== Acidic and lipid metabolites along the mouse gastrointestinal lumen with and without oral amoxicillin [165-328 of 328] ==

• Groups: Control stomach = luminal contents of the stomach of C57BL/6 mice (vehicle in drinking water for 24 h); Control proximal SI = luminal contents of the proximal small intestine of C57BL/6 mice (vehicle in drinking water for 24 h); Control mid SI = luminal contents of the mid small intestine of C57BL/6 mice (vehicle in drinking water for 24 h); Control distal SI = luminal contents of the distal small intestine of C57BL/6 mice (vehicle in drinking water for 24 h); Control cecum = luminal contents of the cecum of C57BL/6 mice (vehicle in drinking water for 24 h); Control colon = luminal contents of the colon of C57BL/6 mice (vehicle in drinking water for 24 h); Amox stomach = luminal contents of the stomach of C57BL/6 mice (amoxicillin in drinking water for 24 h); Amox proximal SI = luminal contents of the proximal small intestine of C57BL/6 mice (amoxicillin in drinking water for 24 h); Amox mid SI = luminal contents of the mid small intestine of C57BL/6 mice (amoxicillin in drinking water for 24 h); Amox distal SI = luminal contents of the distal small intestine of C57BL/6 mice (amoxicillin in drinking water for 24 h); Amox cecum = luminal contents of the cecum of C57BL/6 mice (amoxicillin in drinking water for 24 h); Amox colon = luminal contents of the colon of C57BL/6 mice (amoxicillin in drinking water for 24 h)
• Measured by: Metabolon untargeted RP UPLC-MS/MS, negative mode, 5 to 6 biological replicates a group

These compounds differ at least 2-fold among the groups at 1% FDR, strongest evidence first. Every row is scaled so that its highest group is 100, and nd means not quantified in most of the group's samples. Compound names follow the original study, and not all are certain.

name	Control stomach	Control proximal SI	Control mid SI	Control distal SI	Control cecum	Control colon	Amox stomach	Amox proximal SI	Amox mid SI	Amox distal SI	Amox cecum	Amox colon
4-Hydroxyphenylpyruvic acid	4	28	36	50	100	31	11	25	43	22	13	15
3beta-Hydroxy-5-cholestenoic acid	4	4	6	5	100	61	5	6	6	13	11	11
MG 17:0	17	100	80	38	24	10	15	71	36	8	7	8
DGMG 16:0 (tentative)	32	22	100	25	39	13	11	22	69	7	10	3
FA 16:2	15	100	60	45	19	23	20	64	27	21	6	10
5-Methyluridine	24	27	22	14	100	36	18	23	10	2	10	10
Glycoursodeoxycholic acid	8	35	50	53	9	8	9	36	100	31	8	9
4-Pyridoxic acid	22	10	27	35	92	100	12	7	22	37	52	36
Cytidylylcytidine (tentative)	3	68	67	3	100	20	4	36	4	3	3	6
Dihydroferulic acid	100	3	13	21	47	72	57	2	2	2	37	21
Isoxanthohumol	33	12	12	9	13	48	97	21	12	8	64	100
N-Butyrylphenylalanine	100	5	4	3	34	33	8	2	2	2	10	6
Linoleic acid	7	100	86	76	30	36	14	84	56	37	18	24
Hydroxyundecanedioic acid (tentative)	21	7	7	7	82	100	14	7	7	7	46	33
2-Acetamidophenol sulfate	4	7	43	100	4	4	5	4	18	28	20	14
Syringic acid	35	6	24	35	83	100	7	3	7	7	10	9
N-Butyrylleucine	100	7	11	7	48	45	26	6	5	6	26	20
MG 17:1 (tentative)	17	100	100	76	14	7	34	83	50	12	5	9
5-Hydroxypicolinic acid	9	6	26	35	76	100	22	6	32	59	79	69
4-Acetylcatechol sulfate	7	25	54	100	4	3	8	14	43	54	24	16
Stearidonic acid	17	100	47	38	15	24	24	54	27	18	6	11
Oleoyl ethanolamide	8	61	89	100	21	10	14	40	69	18	11	10
Leu-Val-Val	9	82	81	16	60	15	14	100	19	4	14	25
FA 20:1	7	100	41	40	22	15	16	76	35	17	11	9
N6-Acetyllysine	7	97	60	53	56	27	11	100	51	28	39	30
Glycerol	7	100	55	47	19	26	21	69	32	20	10	14
Enterodiol	33	6	6	6	71	100	7	6	6	6	6	7
FA 16:3	32	100	43	32	18	28	38	53	24	16	6	12
Xanthosine	5	100	36	10	45	12	13	77	21	10	22	17
Oleic acid or Vaccenic acid	8	100	84	87	41	34	14	82	53	34	23	24
3-Hydroxysebacic acid	24	9	28	39	100	94	19	7	21	23	66	48
MG 16:0;O (tentative)	11	6	18	4	100	19	13	3	8	1	9	3
Palmitoleic acid	5	100	78	94	19	24	12	64	31	32	7	9
MGMG 18:2 (tentative)	37	79	100	19	33	20	41	57	72	8	8	6
Hexadecanedioic acid	30	61	49	48	100	37	16	54	38	22	8	11
Aconitic acid	93	12	11	5	6	4	100	12	6	13	29	20
FA 6:0	8	30	33	49	100	20	7	31	29	61	18	18
5-HETrE	3	4	3	4	100	43	4	5	3	3	3	4
Equol sulfate	3	38	54	100	2	3	4	2	8	7	4	4
Genistein	84	30	30	24	6	12	100	18	17	7	35	45
2-Hydroxysebacic acid	20	10	25	32	100	92	19	10	23	27	72	54
Pentadecanoic acid	12	57	74	100	78	26	14	42	40	23	26	24
Heptadecanedioic acid	45	96	38	27	100	39	29	53	20	11	8	14
Phenylacetyltaurine	31	17	46	76	97	100	27	9	29	52	100	95
Indolepropionylglycine	7	29	70	100	7	7	8	8	19	16	6	8
FA 18:3	9	100	76	74	22	35	18	68	45	30	12	16
2'-Deoxyuridine	12	95	69	100	61	32	22	96	53	3	19	20
Indoleacetic acid	31	10	11	17	100	41	19	9	17	16	31	20
16-Hydroxypalmitic acid	21	24	39	66	56	25	21	22	100	44	9	13
N-Acetyltaurine	13	14	31	44	100	94	16	10	23	30	65	54
LPE 14:0	27	42	100	65	26	6	20	6	27	7	25	9
Diosmetin	57	12	12	12	15	26	100	14	9	10	63	82
3-Hydroxystearic acid	13	100	43	33	57	20	18	84	27	12	19	15
2-Hydroxy-3-methylvaleric acid	100	7	6	7	22	24	12	7	6	6	26	14
5-HEPE	22	100	77	48	21	37	32	32	20	16	3	12
Myristic acid	9	100	79	90	35	36	19	65	38	29	20	20
Cyclo(Pro-Arg) (tentative)	31	11	35	49	85	98	46	11	44	59	92	100
LPC 20:5 (tentative)	6	67	100	6	2	2	5	6	51	3	2	3
N-Succinylisoleucine	3	4	13	16	4	3	16	9	35	69	100	74
Eicosanedioic acid	20	100	48	31	48	19	25	58	27	15	8	15
ADP-ribose	100	7	9	7	7	7	8	7	7	7	6	8
2-Hydroxypalmitic acid	19	65	75	56	39	11	15	54	100	33	12	11
Hexanoylglycine	29	29	5	5	4	4	100	58	14	4	4	4
Cytidylyl-(3'-5')-adenosine	6	7	10	29	100	18	8	7	37	8	10	12
Daidzein	99	18	23	21	11	5	100	16	15	6	32	34
Undecanedioic acid	57	29	16	11	100	43	35	23	11	8	11	11
Erythrose	3	31	8	3	23	18	4	38	14	3	100	87
SQMG 18:3 (tentative)	6	24	100	7	6	5	7	21	60	6	5	6
N-Acetyl-beta-glucosaminylamine	11	100	45	23	62	41	30	93	19	8	34	35
Tyrosine O-sulfate	3	20	17	33	15	9	20	24	25	20	100	78
N-Carbamoylvaline	7	7	8	11	7	8	28	7	48	68	100	88
gamma-CEHC glucuronide (tentative)	11	27	57	89	11	10	12	12	77	100	39	31
LPI 20:1 (tentative)	14	100	17	15	15	14	16	85	17	15	14	16
Formononetin	97	17	20	17	6	14	100	15	14	7	22	28
N2-Acetyllysine	8	43	39	49	100	53	7	42	34	42	38	35
Apigenin	52	16	16	19	18	23	100	25	18	8	65	90
LPA 16:0	49	14	27	16	100	18	28	14	10	7	35	29
I-Urobilinogen	3	3	3	4	100	32	3	4	4	3	18	4
3-(4-Hydroxyphenyl)lactic acid	100	20	48	74	4	13	19	9	12	14	24	25
Sebacic acid	34	16	13	14	100	61	21	19	12	11	22	15
1-Methyl-beta-carboline-3-carboxylic acid	100	16	14	15	83	91	50	15	14	15	26	17
3'-GMP	53	15	15	9	69	21	100	9	8	9	8	10
Naringenin	67	17	17	17	5	8	100	38	12	4	24	34
Chrysoeriol	44	27	15	7	6	7	100	15	8	6	20	19
N-Lactoylhistidine	37	36	58	72	3	5	20	30	36	65	100	97
Cytidylyl-(3'-5')-guanosine	6	27	14	8	100	18	7	26	8	6	6	10
cAMP	12	17	16	13	12	11	13	42	100	60	27	17
Azelaic acid	50	17	20	29	100	82	28	19	25	30	57	38
Undecanoic acid	19	100	74	64	52	38	19	70	49	43	25	26
3-Deoxy-D-manno-octulosonic acid	76	7	24	47	100	52	18	6	10	19	54	38
Vanillactic acid	23	10	25	27	3	9	38	16	17	16	100	85
3-Indoleglyoxylic acid	49	19	45	60	96	55	65	10	29	49	100	87
N-Butyrylisoleucine	100	11	17	15	61	42	30	11	11	11	52	36
Ethyl beta-glucopyranoside	3	3	41	25	9	3	26	17	37	59	100	83
3-Phosphoglyceric acid	100	8	7	8	8	7	23	8	7	8	7	8
2-Oxoadipic acid	62	12	13	32	95	100	47	12	15	41	64	46
Kynurenic acid	32	16	22	24	72	100	20	20	25	13	25	20
Feruloylquinic acid	5	5	11	17	4	4	26	12	39	80	95	100
4-Thiouracil	15	6	7	6	100	38	7	6	5	6	6	6
2-Methylcitric acid or Homocitric acid	20	23	13	11	100	34	18	16	10	3	30	20
Isobutyrylglycine	22	19	38	43	79	100	21	14	26	28	88	82
N-Succinyl-phenylalanine	44	17	44	62	93	100	37	17	48	57	84	79
N-Succinylleucine	7	15	39	41	10	12	20	32	55	73	100	77
Indole-3-carboxylic acid	31	8	19	32	98	100	26	6	21	13	59	49
2',3'-Cyclic UMP	18	57	65	28	100	17	27	48	24	3	5	10
Tetradecanedioic acid	32	64	34	30	100	34	21	58	28	19	13	13
4-Chlorobenzoic acid	20	84	80	73	74	78	33	88	85	100	83	80
Uridylyl-(3'-5')-guanosine	9	17	16	13	100	23	11	44	13	9	9	14
FA 12:1;DC (tentative)	49	22	16	23	100	48	29	15	18	26	34	20
5,6-Dihydrouridine	17	64	42	37	100	82	28	31	10	10	34	43
Indole-3-carboxaldehyde	37	26	32	57	100	48	34	21	16	22	36	30
Pregnenetriol disulfate (tentative)	16	18	21	44	37	47	21	18	65	100	84	68
Pyroglutamic acid	18	96	50	42	23	12	22	100	28	16	25	18
LPA 18:0	21	40	29	8	100	13	17	33	9	5	37	31
Coumestrol	53	25	24	28	80	100	91	29	30	10	28	39
Biochanin A	49	25	10	6	16	25	91	45	31	18	72	100
Tauroursodeoxycholic acid sulfate	7	39	61	100	48	51	19	17	50	57	44	44
Dodecanedioic acid	61	56	34	26	100	48	51	49	25	18	16	18
3-Hydroxypropylmercapturic acid	8	5	12	21	4	4	32	5	25	51	100	85
Chenodeoxycholic acid sulfate	34	19	53	87	94	100	36	7	29	28	26	34
dTDP-rhamnose	100	14	12	14	13	30	14	14	12	13	12	14
3-Hydroxy-2-methylpyridine sulfate	10	12	37	48	10	9	16	16	43	100	23	13
FA 14:1	23	74	84	100	52	40	30	44	15	46	8	12
N-Acetyltyrosine	43	22	51	69	86	61	29	15	40	51	100	86
Guanosine	6	37	43	51	100	17	37	48	73	24	37	39
Biopterin	27	20	12	19	100	26	58	17	28	50	29	30
N-Formylphenylalanine	40	48	45	39	100	84	32	43	22	19	47	31
2-Hydroxystearic acid	29	91	68	61	82	29	32	100	85	29	31	24
Valerylglycine	41	42	34	26	100	91	32	36	21	18	71	50
N-Acetylvaline	14	33	39	53	17	19	18	32	39	54	100	88
1-Methyl-5-imidazolelactic acid	19	20	37	25	47	43	24	20	27	39	100	90
N-delta-Acetylornithine	38	64	58	58	100	54	26	48	50	29	43	39
N2,N6-Diacetyllysine	21	65	61	84	84	66	23	55	62	100	56	42
3-(3-Amino-3-carboxypropyl)uridine (tentative)	17	19	33	35	17	16	23	18	36	56	100	93
LPA 18:2 (tentative)	100	56	47	26	48	30	75	20	16	14	52	48
N-Acetylpyrraline	14	71	73	100	24	33	39	68	55	42	37	34
FA 7:0	32	90	86	95	98	76	25	77	88	100	57	51
Taurochenodeoxycholic acid sulfate	15	18	44	69	52	68	33	32	92	100	42	46
Isovalerylglycine	43	35	38	35	99	100	43	33	32	32	90	73
Tyrosol	76	49	23	23	100	65	27	23	21	23	23	25
Salicyluric acid	37	19	16	18	17	16	100	18	16	17	20	19
p-Cresol sulfate	10	12	12	21	54	100	20	17	36	10	22	20
Oxalic acid	29	68	62	48	80	57	36	75	44	38	100	66
FA 12:0	23	100	61	71	54	46	27	76	44	41	30	24
3-Hydroxyarachidic acid (tentative)	12	10	33	17	100	26	18	18	19	7	31	11
p-Cresol glucuronide (tentative)	13	43	54	82	13	12	15	100	66	64	43	28
3-Hydroxyoctanoic acid	19	61	34	34	100	60	23	66	36	38	55	45
4-Hydroxybenzaldehyde	59	39	26	48	100	56	31	23	32	55	50	44
N-Acetylisoleucine	23	22	39	58	21	24	27	22	39	47	100	95
3-Phenylpropanoic acid	22	20	24	19	100	21	22	19	17	19	22	21
N-Acetylphenylalanine	37	46	67	68	38	32	31	33	36	30	100	69
4-Vinylcatechol sulfate	18	31	68	100	15	14	45	17	38	23	21	17
4-Acetylphenol sulfate	18	20	25	64	18	17	33	20	56	100	76	51
Vanillic alcohol sulfate	10	23	24	36	10	9	26	11	36	100	22	22
3-Hydroxyhexadecanoic acid	24	84	82	46	100	40	41	77	25	19	34	22
2,4,6-Trihydroxybenzoic acid	72	36	52	56	89	100	77	28	52	51	32	43
3-Acetylphenol sulfate	23	25	49	100	14	13	18	20	40	50	19	15
5alpha-Pregnane-3beta,20alpha-diol disulfate	15	17	14	18	21	27	26	18	75	100	44	59
Citric acid	26	23	30	18	19	14	100	29	20	22	37	50
DIMBOA	65	18	39	64	42	78	67	18	20	47	100	86
Cytidine 2',3'-cyclic phosphate	41	49	53	17	100	19	32	42	19	17	15	19
Deoxycholic acid 3-sulfate	37	16	22	23	100	62	39	15	27	26	31	31
Cyclic AMP-GMP	29	26	26	26	100	33	30	26	23	25	23	28
Uridine	59	80	97	89	100	73	59	56	82	30	52	50